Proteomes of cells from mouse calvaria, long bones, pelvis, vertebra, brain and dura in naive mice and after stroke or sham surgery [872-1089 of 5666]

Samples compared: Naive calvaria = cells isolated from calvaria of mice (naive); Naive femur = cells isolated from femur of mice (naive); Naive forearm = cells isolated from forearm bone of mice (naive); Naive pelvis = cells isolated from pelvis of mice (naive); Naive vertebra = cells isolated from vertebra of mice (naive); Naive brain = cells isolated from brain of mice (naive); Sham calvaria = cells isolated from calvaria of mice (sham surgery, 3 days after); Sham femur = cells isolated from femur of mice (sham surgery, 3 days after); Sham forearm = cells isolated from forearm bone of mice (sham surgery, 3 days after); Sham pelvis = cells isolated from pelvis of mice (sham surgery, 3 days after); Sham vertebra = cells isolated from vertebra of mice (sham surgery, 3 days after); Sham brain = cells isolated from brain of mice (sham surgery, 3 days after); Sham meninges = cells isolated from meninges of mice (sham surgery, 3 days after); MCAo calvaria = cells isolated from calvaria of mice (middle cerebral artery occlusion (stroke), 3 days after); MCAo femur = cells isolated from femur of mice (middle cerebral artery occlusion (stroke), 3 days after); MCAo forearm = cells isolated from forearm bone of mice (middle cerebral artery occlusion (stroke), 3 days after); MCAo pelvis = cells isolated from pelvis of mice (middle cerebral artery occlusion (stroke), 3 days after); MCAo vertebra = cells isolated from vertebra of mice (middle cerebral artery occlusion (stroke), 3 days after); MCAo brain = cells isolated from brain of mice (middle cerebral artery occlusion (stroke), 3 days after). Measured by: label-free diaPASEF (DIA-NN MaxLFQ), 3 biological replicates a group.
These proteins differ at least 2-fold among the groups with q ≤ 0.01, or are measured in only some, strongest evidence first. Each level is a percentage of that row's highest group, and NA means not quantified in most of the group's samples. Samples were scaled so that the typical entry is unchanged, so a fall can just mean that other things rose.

Gene,Protein,Naive calvaria,Naive femur,Naive forearm,Naive pelvis,Naive vertebra,Naive brain,Sham calvaria,Sham femur,Sham forearm,Sham pelvis,Sham vertebra,Sham brain,Sham meninges,MCAo calvaria,MCAo femur,MCAo forearm,MCAo pelvis,MCAo vertebra,MCAo brain
Pls3,Plastin-3,39,18,22,14,34,88,53,16,10,15,29,69,71,43,43,17,17,26,100
Bpgm,Bisphosphoglycerate mutase,53,82,67,60,44,6,67,43,60,47,37,11,44,100,34,64,40,27,7
Vsnl1,Visinin-like protein 1,NA,NA,NA,NA,NA,44,NA,NA,NA,NA,2,70,NA,NA,NA,NA,NA,2,100
Numa1,Nuclear mitotic apparatus protein 1,43,96,83,80,62,14,57,99,100,83,72,20,70,58,44,96,71,49,20
Klc2,Kinesin light chain 2,NA,13,15,11,18,82,NA,11,12,12,14,49,NA,NA,NA,9,10,11,100
Ogdh,2-oxoglutarate dehydrogenase complex component E1,31,29,30,35,100,84,30,28,33,45,98,57,67,24,17,34,35,81,57
Dlg4,Disks large homolog 4,NA,NA,NA,NA,3,74,NA,4,NA,10,4,67,4,NA,NA,NA,NA,NA,100
Phf24,PHD finger protein 24,NA,NA,NA,NA,NA,67,NA,NA,NA,NA,5,88,NA,NA,NA,NA,NA,NA,100
Tubb2b,Tubulin beta-2B chain,28,18,30,17,8,82,NA,NA,NA,NA,3,31,4,NA,21,11,13,7,100
Wasf2,Actin-binding protein WASF2,43,89,74,73,58,11,30,100,79,81,63,15,22,43,48,78,69,42,22
Sdha,"Succinate dehydrogenase [ubiquinone] flavoprotein subunit, mitochondrial",30,27,30,35,100,82,28,21,24,33,74,59,55,25,22,31,33,71,62
Hadha,"Trifunctional enzyme subunit alpha, mitochondrial",23,25,26,32,100,24,20,24,24,34,77,25,46,18,16,35,29,87,18
Lrp1,Prolow-density lipoprotein receptor-related protein 1,36,17,17,17,26,46,42,13,17,17,22,34,100,30,20,16,17,24,28
Lrrc59,Leucine-rich repeat-containing protein 59,25,53,53,52,52,11,27,100,87,79,70,44,24,24,53,57,57,50,34
Mpc2,Mitochondrial pyruvate carrier 2,36,9,17,18,77,100,15,9,20,28,60,53,43,22,11,12,13,67,55
Tst,Thiosulfate sulfurtransferase,17,19,22,24,53,100,28,31,34,45,69,68,71,19,22,21,25,40,80
Ctbs,Di-N-acetylchitobiase,88,75,82,78,81,20,88,76,88,79,97,16,89,79,99,95,100,88,NA
Q9D9C7,Uncharacterized protein C3orf62 homolog,31,10,10,10,14,10,79,9,10,9,7,19,100,61,11,8,13,22,6
Cenpv,Centromere protein V,8,8,8,10,16,39,NA,11,23,13,21,70,100,NA,11,12,8,24,51
Myh13,"Myosin, heavy polypeptide 13, skeletal muscle",NA,5,13,18,95,NA,3,3,9,18,69,NA,NA,6,4,18,9,100,NA
Suclg1,"Succinate--CoA ligase [ADP/GDP-forming] subunit alpha, mitochondrial",22,18,22,27,79,100,29,23,30,34,91,80,65,27,38,34,31,83,93
Efhd1/Efhd2,EF-hand domain-containing protein D1,14,26,27,27,21,65,15,24,29,25,27,50,9,10,17,22,20,14,100
Cpsf1,Cleavage and polyadenylation specificity factor subunit 1,12,13,13,12,15,10,7,12,11,13,11,19,10,11,14,13,15,12,100
Hras,GTPase HRas,NA,NA,NA,NA,4,81,NA,NA,NA,NA,8,100,NA,NA,NA,NA,5,NA,100
Tnnt3,"Troponin T, fast skeletal muscle",4,4,15,18,100,NA,6,4,22,20,87,NA,NA,5,5,22,7,84,NA
Mrc2,C-type mannose receptor 2,28,8,10,9,15,NA,60,5,5,7,12,6,100,32,25,NA,12,13,NA
Setdb1,Histone-lysine N-methyltransferase SETDB1,NA,21,11,14,11,100,NA,9,12,11,8,73,NA,10,15,14,14,7,16
Smc3,Structural maintenance of chromosomes protein 3,100,88,93,90,80,20,84,99,88,89,83,23,69,91,72,96,92,80,21
Hmox1,Heme oxygenase 1,88,100,87,81,81,NA,82,85,77,89,83,NA,NA,58,34,85,72,57,14
Bin2,Bridging integrator 2,40,74,76,68,46,NA,52,90,100,91,73,10,NA,65,55,93,84,59,8
Ociad2,OCIA domain-containing protein 2,NA,NA,NA,NA,10,59,NA,NA,NA,NA,6,67,NA,NA,NA,NA,NA,8,100
Reep5,Receptor expression-enhancing protein 5,16,17,20,17,22,51,45,27,32,24,49,100,37,18,6,29,24,28,88
Cdk5rap2,CDK5 regulatory subunit-associated protein 2,52,74,78,83,56,13,34,56,65,74,42,9,30,36,100,54,56,56,26
Vdac2,Non-selective voltage-gated ion channel VDAC2,27,18,21,21,47,100,24,26,25,28,52,72,33,25,19,20,28,47,74
Serpina10,Protein Z-dependent protease inhibitor,100,10,16,19,23,14,66,12,8,14,6,7,59,50,11,15,20,30,5
Adam22,Disintegrin and metalloproteinase domain-containing protein 22,NA,NA,NA,NA,5,100,NA,NA,NA,NA,7,99,NA,NA,NA,NA,NA,NA,86
Asph,Aspartyl/asparaginyl beta-hydroxylase,29,34,31,29,46,12,30,29,32,32,37,27,100,24,36,26,24,30,11
Mt-Cyb,Cytochrome b,30,13,15,17,52,100,17,8,10,17,38,56,31,NA,NA,9,13,39,35
Dmtn,Dematin,16,28,20,29,19,65,22,17,15,15,17,69,22,17,13,13,15,10,100
Ncf1,Neutrophil cytosol factor 1,64,64,68,66,60,17,73,96,100,96,90,NA,NA,53,47,86,84,77,26
Prkca,Protein kinase C alpha type,9,11,9,9,13,85,18,10,10,9,14,100,27,NA,NA,9,11,13,55
Tomm70,Mitochondrial import receptor subunit TOM70,21,24,24,23,29,85,16,22,20,26,28,57,23,17,30,23,23,23,100
Fanca,Fanconi anemia group A protein homolog,32,74,71,84,84,8,NA,100,77,94,54,35,NA,35,83,67,41,37,19
Plscr1,Phospholipid scramblase 1,33,62,69,66,73,NA,27,100,85,77,91,NA,NA,38,67,67,50,49,9
Chek1,Serine/threonine-protein kinase Chk1,NA,23,22,22,14,100,NA,22,18,17,12,50,NA,NA,13,16,11,NA,61
Gls2,"Glutaminase liver isoform, mitochondrial",NA,NA,NA,NA,NA,73,NA,NA,NA,NA,5,44,13,NA,NA,NA,NA,NA,100
Ddx17,Probable ATP-dependent RNA helicase DDX17,100,87,91,90,69,20,75,87,97,85,67,19,60,72,29,82,72,65,13
Rps8,Small ribosomal subunit protein eS8,77,89,87,86,73,25,36,100,92,97,82,20,40,50,30,89,80,94,17
Polr3b,DNA-directed RNA polymerase III subunit RPC2,35,19,21,18,27,21,100,13,10,11,8,7,65,35,6,17,22,17,7
Rabl2,Rab-like protein 2A,62,17,21,18,25,20,100,13,14,10,10,NA,63,41,16,9,15,23,8
Pfkl,"ATP-dependent 6-phosphofructokinase, liver type",24,18,21,19,20,100,25,17,15,14,16,43,23,20,16,17,20,21,50
Dclk1,Serine/threonine-protein kinase DCLK1,NA,3,NA,NA,NA,100,NA,NA,8,NA,4,77,26,NA,NA,NA,NA,NA,97
Lsm3,U6 snRNA-associated Sm-like protein LSm3,44,72,58,66,42,14,29,100,91,100,63,18,16,38,44,61,55,36,21
Dync1li1,Cytoplasmic dynein 1 light intermediate chain 1,30,31,34,30,34,83,27,38,37,33,35,84,16,27,40,32,34,29,100
Rrbp1,Ribosome-binding protein 1,41,72,66,59,63,13,54,83,83,64,72,19,100,57,47,85,61,50,24
Abi1,Abl interactor 1,19,27,26,28,25,54,18,31,26,31,22,57,13,13,23,21,25,19,100
Ttyh1,Protein tweety homolog 1,NA,NA,NA,NA,NA,56,NA,NA,NA,NA,4,87,NA,NA,NA,NA,NA,38,100
Homer2,Homer protein homolog 2,NA,1,NA,2,4,21,2,1,1,1,NA,22,5,2,2,3,2,100,23
Casp6,Caspase-6,26,24,28,29,22,NA,47,29,36,34,39,6,13,23,100,24,27,26,5
Sult1a1,Sulfotransferase 1A1,71,8,13,15,21,16,100,8,10,11,10,NA,95,55,15,7,18,25,13
Itih3,Inter-alpha-trypsin inhibitor heavy chain H3,58,9,13,15,17,12,98,8,9,9,6,6,70,100,26,14,18,33,7
Aldoa,Fructose-bisphosphate aldolase A,19,24,30,33,52,88,24,35,39,47,74,75,17,32,22,38,41,73,100
Tkt,Transketolase,79,70,78,82,71,26,91,97,88,84,87,25,18,96,47,100,89,78,23
Fv4,Retrovirus-related Env polyprotein from Fv-4 locus,40,98,89,91,89,NA,17,73,73,100,81,NA,NA,30,76,88,86,60,NA
Maoa,Amine oxidase [flavin-containing] A,22,17,17,18,27,100,21,13,9,12,23,57,85,22,35,14,8,22,65
Lgals3,Galectin-3,55,55,68,65,63,NA,84,75,96,83,100,NA,11,61,77,78,88,88,NA
Ercc4,DNA repair endonuclease XPF,NA,24,NA,NA,15,27,NA,<1,6,2,4,NA,NA,100,17,NA,NA,66,13
Tnni1,"Troponin I, slow skeletal muscle",NA,NA,3,4,58,NA,NA,NA,3,9,56,NA,NA,NA,NA,4,3,100,NA
Coq9,"Ubiquinone biosynthesis protein COQ9, mitochondrial",17,21,21,24,88,38,23,16,24,32,100,65,36,22,17,26,27,90,71
Map6,Microtubule-associated protein 6,NA,NA,2,2,4,33,NA,NA,NA,NA,2,89,NA,NA,NA,NA,NA,3,100
Rsu1,Ras suppressor protein 1,47,50,75,48,49,17,74,100,98,95,94,27,48,68,80,70,61,59,24
Ehd3,EH domain-containing protein 3,22,20,16,12,16,77,48,11,21,15,17,100,25,29,NA,12,11,17,99
Relch,RAB11-binding protein RELCH,14,18,17,16,13,71,NA,12,13,17,14,60,NA,NA,15,15,14,11,100
Ppm1h,Protein phosphatase 1H,NA,14,14,12,16,83,NA,12,14,15,19,100,25,NA,16,15,10,11,97
Rpl13,Large ribosomal subunit protein eL13,52,61,52,59,54,20,34,100,96,69,76,16,20,37,41,71,70,67,14
Idh3g,"Isocitrate dehydrogenase [NAD] subunit gamma 1, mitochondrial",25,17,16,24,66,100,28,16,20,29,78,49,43,25,16,19,19,45,72
Eif3e,Eukaryotic translation initiation factor 3 subunit E,97,80,96,85,69,25,84,86,80,69,70,17,42,91,87,92,100,96,22
Gar1,H/ACA ribonucleoprotein complex subunit 1,46,95,82,99,81,17,45,94,84,100,64,26,44,34,21,68,40,45,11
Rps6ka1,Ribosomal protein S6 kinase alpha-1,51,60,66,64,59,14,88,69,74,84,72,NA,NA,66,91,90,100,79,NA
Sf3a1,Splicing factor 3A subunit 1,59,91,85,86,69,18,57,89,100,87,76,21,46,65,61,83,89,59,28
Eef2,Elongation factor 2,69,79,83,77,66,28,73,94,89,81,75,28,23,66,66,100,88,70,31
Arhgap23,Rho GTPase-activating protein 23,NA,22,30,22,NA,81,NA,10,13,9,7,100,NA,NA,NA,19,24,NA,86
Ptgis,Prostacyclin synthase,57,11,19,12,41,NA,28,NA,8,6,17,11,100,NA,NA,18,NA,18,NA
Klhdc8a,Kelch domain-containing protein 8A,NA,7,11,14,12,15,NA,6,10,9,7,4,100,NA,19,10,16,36,6
Cpq,Carboxypeptidase Q,60,71,65,68,70,17,27,51,44,62,53,NA,100,41,75,60,71,56,10
Puf60,Poly(U)-binding-splicing factor PUF60,84,82,81,77,76,18,70,72,61,62,62,31,55,94,67,92,100,78,21
Rpl30,Large ribosomal subunit protein eL30,100,64,74,67,63,29,93,62,53,56,73,12,75,79,36,53,56,65,13
Mtx2,Metaxin-2,21,15,19,16,43,73,46,16,16,17,52,72,53,27,23,17,18,47,100
Dync1h1,Cytoplasmic dynein 1 heavy chain 1,29,20,23,22,23,100,25,25,24,22,26,75,24,25,23,25,26,29,58
Ak2,"Adenylate kinase 2, mitochondrial",51,70,66,68,78,17,68,99,98,92,100,25,30,73,58,90,95,78,35
Rpl17,Large ribosomal subunit protein uL22,54,52,51,60,53,19,40,90,100,66,91,24,32,42,24,65,67,70,12
Cdh11,Cadherin-11,41,14,12,9,16,37,64,8,14,10,10,37,100,36,NA,7,10,13,60
Mif,Macrophage migration inhibitory factor,22,32,36,31,29,68,35,60,66,60,61,98,18,33,62,37,46,36,100
Fmod,Fibromodulin,73,10,31,19,62,15,59,7,17,14,21,6,100,54,16,22,18,61,8
Snrpa,U1 small nuclear ribonucleoprotein A,76,100,92,100,79,11,74,81,83,73,77,22,50,52,58,92,91,57,24
Col18a1,Collagen alpha-1(XVIII) chain,49,14,15,14,47,14,100,10,12,13,13,NA,83,63,15,18,13,25,6
Rps5,Small ribosomal subunit protein uS7,41,39,45,43,41,13,62,78,80,63,74,41,25,47,100,68,64,59,22
Caprin1,Caprin-1,35,97,80,76,59,11,34,100,71,70,52,25,19,40,44,68,50,36,26
Tmod2,Tropomodulin-2,NA,30,15,21,17,38,NA,21,18,20,3,70,NA,NA,10,20,15,NA,100
Rplp2,Large ribosomal subunit protein P2,32,77,60,62,48,10,34,100,83,94,71,17,26,36,40,67,53,33,27
Akap6,A kinase (PRKA) anchor protein 6,NA,3,19,12,54,NA,12,NA,7,11,53,NA,NA,7,NA,23,6,100,NA
Smap1,Stromal membrane-associated protein 1,23,28,22,28,23,100,19,23,21,20,20,49,NA,16,19,26,22,19,88
Apoe,Apolipoprotein E,10,14,12,13,18,22,17,17,18,17,22,39,34,15,11,13,11,14,100
H2bc21,Histone H2B type 2-E,50,57,68,75,76,12,51,54,79,88,64,13,73,34,100,44,44,61,19
Cox6a1,"Cytochrome c oxidase subunit 6A1, mitochondrial",NA,5,7,4,4,18,14,13,11,15,8,30,20,NA,14,7,6,8,100
Cybb,NADPH oxidase 2,63,40,54,46,49,NA,80,75,77,69,94,NA,15,83,100,50,73,75,NA
Cat,Catalase,73,90,82,85,74,20,77,70,67,70,73,21,100,81,44,72,63,61,24
Etfdh,"Electron transfer flavoprotein-ubiquinone oxidoreductase, mitochondrial",27,25,26,30,100,45,29,23,23,32,80,40,66,23,20,27,27,73,34
Hkdc1,Hexokinase HKDC1,25,10,13,15,21,100,24,17,12,17,19,50,19,33,16,12,17,20,76
Pak2,Serine/threonine-protein kinase PAK 2,59,76,81,77,65,29,47,97,97,100,74,35,19,58,73,92,99,74,43
Flnb,Filamin-B,42,53,50,47,50,23,51,53,54,51,49,23,100,47,53,46,42,43,10
Dlg3,Disks large homolog 3,NA,NA,NA,NA,NA,80,NA,NA,5,NA,NA,74,NA,NA,NA,NA,NA,NA,100
Serping1,Plasma protease C1 inhibitor,21,4,7,4,8,5,100,11,12,12,11,4,87,28,50,5,11,21,3
Pdlim7,PDZ and LIM domain protein 7,38,64,61,55,100,7,49,82,62,73,65,NA,NA,40,52,55,49,73,NA
Acad10,Acyl-CoA dehydrogenase family member 10,14,21,22,25,100,21,9,21,20,39,67,23,54,27,31,26,25,87,17
Ergic1,Endoplasmic reticulum-Golgi intermediate compartment protein 1,28,16,19,17,26,62,19,17,21,19,23,55,100,61,34,17,18,24,37
Taf6l,TAF6-like RNA polymerase II p300/CBP-associated factor-associated factor 65 kDa subunit 6L,11,19,22,22,48,58,18,19,20,21,64,86,25,13,15,28,29,52,100
Cald1,Caldesmon 1,30,23,24,10,13,8,65,16,28,11,15,14,100,43,26,20,12,15,9
Abcc3,ATP-binding cassette sub-family C member 3,12,10,16,11,10,64,NA,5,6,NA,6,8,NA,23,11,5,9,100,16
Tmem14c,Transmembrane protein 14C,100,67,61,57,70,43,46,31,17,22,28,10,28,62,29,21,40,40,20
Nectin4,Nectin-4,29,100,73,87,39,12,24,19,28,22,19,NA,21,16,23,29,12,17,10
Hnrnpa0,Heterogeneous nuclear ribonucleoprotein A0,69,97,100,78,64,10,36,53,79,88,55,10,19,61,62,59,73,65,10
Cpox,"Oxygen-dependent coproporphyrinogen-III oxidase, mitochondrial",93,79,91,96,86,21,100,89,88,96,96,28,26,59,52,85,79,72,22
Pcbp1,Poly(rC)-binding protein 1,49,66,63,76,59,25,40,100,70,65,49,30,15,50,89,83,71,68,32
Kcnab2,Voltage-gated potassium channel subunit beta-2,21,13,16,14,16,100,23,16,24,19,26,49,NA,26,11,20,17,22,55
Msra,Mitochondrial peptide methionine sulfoxide reductase,72,83,88,83,75,24,72,86,100,91,85,23,NA,49,55,75,78,76,21
Acads,"Short-chain specific acyl-CoA dehydrogenase, mitochondrial",43,31,35,38,99,16,42,41,31,50,78,13,53,46,34,49,48,100,18
Kif5a,Kinesin heavy chain isoform 5A,12,16,14,15,20,60,14,13,10,12,17,28,12,18,7,20,18,17,100
Rph3a,Rabphilin-3A,NA,NA,NA,NA,NA,68,NA,NA,NA,NA,4,73,NA,NA,NA,NA,NA,NA,100
Ybx1,Y-box-binding protein 1,8,9,15,13,13,NA,32,64,100,43,55,3,NA,31,22,71,18,20,6
Arvcf,Splicing regulator ARVCF,NA,NA,NA,NA,2,6,NA,NA,NA,NA,1,8,7,100,NA,NA,NA,NA,9
Ncs1,Neuronal calcium sensor 1,NA,NA,NA,NA,NA,45,NA,NA,NA,NA,2,59,NA,NA,NA,NA,NA,NA,100
Cpn1,Carboxypeptidase N catalytic chain,44,8,10,13,16,8,100,8,9,10,8,5,79,44,12,14,17,32,8
Phf20l1,PHD finger protein 20-like protein 1,27,19,20,23,36,72,NA,18,11,17,18,100,NA,NA,9,6,11,8,11
Gcsh,"Glycine cleavage system H protein, mitochondrial",NA,9,NA,8,15,30,NA,14,7,12,29,100,NA,NA,NA,8,8,7,70
Csk,Tyrosine-protein kinase CSK,100,71,84,77,61,26,61,62,58,57,48,30,32,84,51,81,84,64,18
Gnaz,Guanine nucleotide-binding protein G(z) subunit alpha,NA,NA,5,NA,NA,58,88,1,2,NA,4,42,100,NA,NA,NA,NA,NA,36
Kiaa1549,UPF0606 protein KIAA1549,68,52,53,62,60,13,88,60,64,82,71,22,100,50,74,56,43,64,23
Gsn,Gelsolin,65,35,42,40,46,15,100,46,52,45,53,17,73,75,29,48,50,57,14
Slc25a5,ADP/ATP translocase 2,41,18,22,21,42,100,36,25,23,32,45,81,63,39,19,26,32,63,81
Tcerg1,Transcription elongation regulator 1,67,100,92,85,69,NA,60,82,91,80,72,24,24,52,72,67,69,51,16
Plp1,Myelin proteolipid protein,NA,NA,NA,NA,4,72,NA,NA,NA,NA,15,71,4,1,NA,NA,NA,14,100
Naga,Alpha-N-acetylgalactosaminidase,64,59,58,59,56,18,85,51,52,50,55,24,100,60,61,71,66,62,21
Hcfc1,Host cell factor 1,48,59,59,53,41,13,61,58,64,52,48,30,49,44,100,44,46,44,9
Klhdc9,Kelch domain-containing protein 9,NA,86,100,76,74,NA,NA,16,21,14,14,NA,NA,29,28,47,60,48,NA
Rrn3,RNA polymerase I-specific transcription initiation factor RRN3,1,2,16,6,90,16,9,2,4,9,76,NA,NA,3,3,9,8,100,NA
Cand1,Cullin-associated NEDD8-dissociated protein 1,29,24,28,26,25,100,31,27,27,27,26,74,21,30,25,30,34,30,79
Stx1a,Syntaxin-1A,NA,NA,NA,NA,NA,89,NA,NA,NA,NA,NA,100,3,NA,NA,NA,NA,NA,98
Tmem201,Transmembrane protein 201,NA,11,10,8,22,35,NA,3,11,8,15,74,100,NA,NA,13,NA,17,18
Kpna2,Importin subunit alpha-1,25,61,60,61,48,11,20,100,58,58,40,15,NA,NA,73,75,52,39,17
Casp3,Caspase-3,82,76,83,89,61,21,64,86,87,83,70,26,19,88,96,90,100,63,22
Pip5k1c,Phosphatidylinositol 4-phosphate 5-kinase type-1 gamma,NA,9,NA,NA,7,100,NA,8,13,6,NA,70,NA,NA,NA,NA,15,NA,90
Rps3a,Small ribosomal subunit protein eS1,86,80,76,87,79,23,97,94,100,91,95,27,55,62,67,100,99,99,17
Carhsp1,Calcium-regulated heat stable protein 1,53,100,77,85,55,9,30,44,66,62,50,20,30,41,40,48,51,32,14
Tsc22d1,TSC22 domain family protein 1,NA,12,17,11,11,70,NA,18,8,6,10,100,35,21,20,14,14,13,100
Rpl36a,Large ribosomal subunit protein eL42,35,49,40,49,44,12,68,98,91,72,100,25,50,50,16,56,47,43,15
Pals2,Protein PALS2,21,19,22,21,27,85,NA,21,22,17,24,84,100,19,16,16,15,21,95
Stt3a,Dolichyl-diphosphooligosaccharide--protein glycosyltransferase subunit STT3A,100,48,58,50,70,25,68,55,55,58,71,34,94,66,27,56,58,74,15
Gng4,Guanine nucleotide-binding protein G(I)/G(S)/G(O) subunit gamma-4,NA,NA,NA,NA,NA,40,NA,NA,NA,NA,2,56,NA,NA,NA,NA,NA,NA,100
Gda,Guanine deaminase,33,31,30,32,29,82,34,34,34,32,28,91,10,39,23,45,47,40,100
Lmna,Prelamin-A/C,8,10,11,10,18,8,12,10,10,9,18,14,100,9,3,10,6,17,14
Atp2b3,Calcium-transporting ATPase,NA,NA,NA,NA,NA,87,NA,NA,NA,NA,9,100,23,NA,NA,NA,9,13,83
Drap1,Dr1-associated corepressor,23,75,71,76,59,12,21,100,82,73,61,17,NA,NA,63,80,87,47,26
Etfb,Electron transfer flavoprotein subunit beta,23,29,27,33,100,30,19,28,30,40,87,37,55,22,13,40,31,75,36
Ewsr1,RNA-binding protein EWS,46,85,72,65,59,NA,55,83,100,72,51,11,17,14,52,58,58,48,14
Psme2,Proteasome activator complex subunit 2,64,68,80,71,63,16,51,72,67,52,63,35,35,76,67,100,84,73,26
Clip2,CAP-Gly domain-containing linker protein 2,NA,15,17,15,17,56,56,5,10,16,11,79,NA,NA,NA,NA,54,18,100
Bbs9,Protein PTHB1,8,28,21,23,16,31,18,40,42,27,32,100,14,18,28,29,21,14,78
Cdh6,Cadherin-6,58,7,13,14,19,39,100,9,9,12,6,31,70,46,31,9,19,28,54
Fgb,Fibrinogen beta chain,20,17,17,14,16,9,100,23,19,21,25,8,43,32,21,21,16,23,NA
Abcb10,"ATP-binding cassette sub-family B member 10, mitochondrial",86,82,81,89,100,17,61,68,66,72,69,NA,NA,54,73,56,64,68,14
Farsa,Phenylalanine--tRNA ligase alpha subunit,54,72,69,63,51,16,62,75,65,62,58,24,33,56,100,66,73,60,23
Vps9d1,VPS9 domain-containing protein 1,21,40,25,28,24,85,NA,25,24,24,21,97,26,14,4,27,16,15,100
Kars1,Lysine--tRNA ligase,85,77,84,75,75,35,100,77,75,74,74,19,58,81,64,85,86,77,25
Slc6a6,Sodium- and chloride-dependent taurine transporter,NA,NA,NA,NA,30,100,NA,NA,NA,NA,26,72,24,NA,NA,NA,21,4,55
A2ml1,Alpha-2-macroglobulin-like protein 1,NA,NA,14,NA,81,74,NA,NA,NA,8,39,30,NA,NA,NA,14,12,100,35
Eno3,Beta-enolase,14,10,21,35,66,34,15,14,22,40,73,35,14,21,18,29,37,96,100
Cd36,Platelet glycoprotein 4,25,39,41,44,100,NA,NA,29,27,40,78,NA,15,17,27,38,30,98,NA
Chga,Chromogranin-A,39,22,12,10,5,39,42,9,14,13,9,100,NA,NA,NA,7,10,NA,84
Myo1f,Unconventional myosin-If,80,64,74,69,70,NA,48,85,86,74,81,NA,9,55,68,97,96,100,NA
Dusp3,Dual specificity protein phosphatase 3,13,9,13,10,10,86,NA,10,12,10,14,66,19,NA,43,10,12,16,100
Hsd11b1,11-beta-hydroxysteroid dehydrogenase 1,97,70,84,86,81,16,80,71,86,83,100,17,45,81,60,53,79,67,18
Snd1,Staphylococcal nuclease domain-containing protein 1,80,70,77,70,62,23,81,86,77,77,70,34,55,92,83,100,94,82,21
Ndufa3,NADH dehydrogenase [ubiquinone] 1 alpha subcomplex subunit 3,10,NA,NA,NA,29,69,NA,8,11,12,37,100,54,21,14,15,10,53,94
Immt,MICOS complex subunit Mic60,25,32,30,32,76,78,31,31,34,37,73,79,56,30,21,32,31,61,100
Nptx1,Neuronal pentraxin-1,NA,NA,NA,NA,NA,53,NA,NA,NA,NA,NA,67,14,18,NA,NA,3,NA,100
Cbr1,Carbonyl reductase [NADPH] 1,22,30,30,29,28,78,18,23,23,26,22,66,26,23,25,22,22,21,100
Tlr13,Toll-like receptor 13,13,20,18,21,45,100,NA,15,14,23,34,79,NA,16,14,22,19,25,99
Mtarc2,Mitochondrial amidoxime reducing component 2,34,22,24,20,37,95,18,25,23,22,43,88,100,21,19,27,27,53,75
Pip4k2c,Phosphatidylinositol 5-phosphate 4-kinase type-2 gamma,24,25,27,31,23,100,26,24,29,25,27,86,25,31,21,24,24,27,91
Ppl,Periplakin,NA,10,8,8,8,27,NA,10,9,9,10,61,NA,95,10,14,11,12,100
Actg2/Acta1,"Actin, gamma-enteric smooth muscle",12,9,28,17,52,18,16,19,19,35,85,11,13,23,3,23,29,100,27
Pon3,Serum paraoxonase/lactonase 3,51,25,43,30,56,NA,NA,66,40,48,86,NA,100,NA,7,28,40,44,NA
Fhl1,Four and a half LIM domains protein 1,23,9,13,28,57,30,40,7,15,15,73,19,57,35,10,16,15,100,20
Trim24,Transcription intermediary factor 1-alpha,NA,3,NA,2,2,NA,32,3,3,3,2,NA,NA,100,3,2,2,NA,NA
Mpc1,Mitochondrial pyruvate carrier 1,28,13,17,23,67,100,NA,12,15,15,49,100,47,NA,35,16,21,60,87
Szt2,KICSTOR complex protein SZT2,47,100,83,84,75,86,13,41,29,45,29,40,12,23,14,23,11,18,56
Ahcyl1,S-adenosylhomocysteine hydrolase-like protein 1,NA,NA,7,10,12,100,NA,19,76,9,39,93,56,NA,30,18,19,14,96
Ear1,Eosinophil cationic protein 1,20,12,14,17,18,NA,45,25,36,35,31,NA,4,100,42,19,23,26,NA
Slc6a1,Sodium- and chloride-dependent GABA transporter 1,NA,NA,NA,NA,NA,100,NA,NA,NA,NA,3,57,NA,NA,NA,NA,NA,NA,72
Tmem35a,Novel acetylcholine receptor chaperone,NA,NA,NA,NA,NA,100,NA,8,15,13,31,67,NA,NA,24,10,8,11,42
Lman1,Protein ERGIC-53,60,51,44,46,44,18,61,39,43,48,46,30,100,54,41,52,42,37,11
Cad,Multifunctional protein CAD,88,83,84,80,67,34,78,85,82,74,69,34,52,90,96,88,100,81,25
Snrpd3,Small nuclear ribonucleoprotein Sm D3,77,69,75,68,63,15,61,63,51,69,49,10,47,76,27,100,98,87,19
Etfa,"Electron transfer flavoprotein subunit alpha, mitochondrial",23,27,28,34,100,29,25,25,27,37,90,33,61,24,18,34,37,88,38
Rps18,Small ribosomal subunit protein uS13,70,74,75,77,70,16,70,100,98,89,92,20,54,44,84,77,88,80,11
Plxna1,Plexin-A1,31,15,20,14,22,100,25,13,11,11,18,95,33,56,44,13,16,26,95
B4gat1,"Beta-1,4-glucuronyltransferase 1",63,11,16,15,24,26,94,14,12,17,11,16,100,78,NA,15,17,22,12
F5,Coagulation factor V,40,24,23,24,22,16,74,26,27,26,25,15,100,52,30,25,24,27,10
Rpl24,Large ribosomal subunit protein eL24,67,41,36,44,41,20,45,73,62,64,63,14,24,45,84,54,66,100,11
Abca17,ATP-binding cassette sub-family A member 17,20,8,12,8,14,100,14,12,7,10,9,50,11,13,21,10,10,18,48
Cds2,Phosphatidate cytidylyltransferase 2,NA,11,7,9,13,49,NA,15,21,11,30,100,47,12,NA,11,17,12,57
Sacs,Sacsin,24,NA,NA,NA,NA,30,100,9,10,7,13,21,56,NA,13,18,17,15,19
Clic6,Chloride intracellular channel protein 6,NA,NA,4,NA,NA,NA,11,21,18,18,17,NA,100,11,NA,19,7,4,NA
Acaa2,"3-ketoacyl-CoA thiolase, mitochondrial",23,23,28,33,100,21,23,36,33,52,98,23,59,27,38,36,38,87,22
Inpp5d,"Phosphatidylinositol 3,4,5-trisphosphate 5-phosphatase 1",84,79,82,80,73,NA,69,81,84,85,75,15,30,83,83,92,94,80,100
Hadhb,"Trifunctional enzyme subunit beta, mitochondrial",31,26,26,35,100,32,31,24,27,42,93,30,73,29,24,32,30,83,24
Pabpc1,Polyadenylate-binding protein 1,58,90,83,80,61,28,60,100,92,95,76,23,29,45,93,91,81,64,34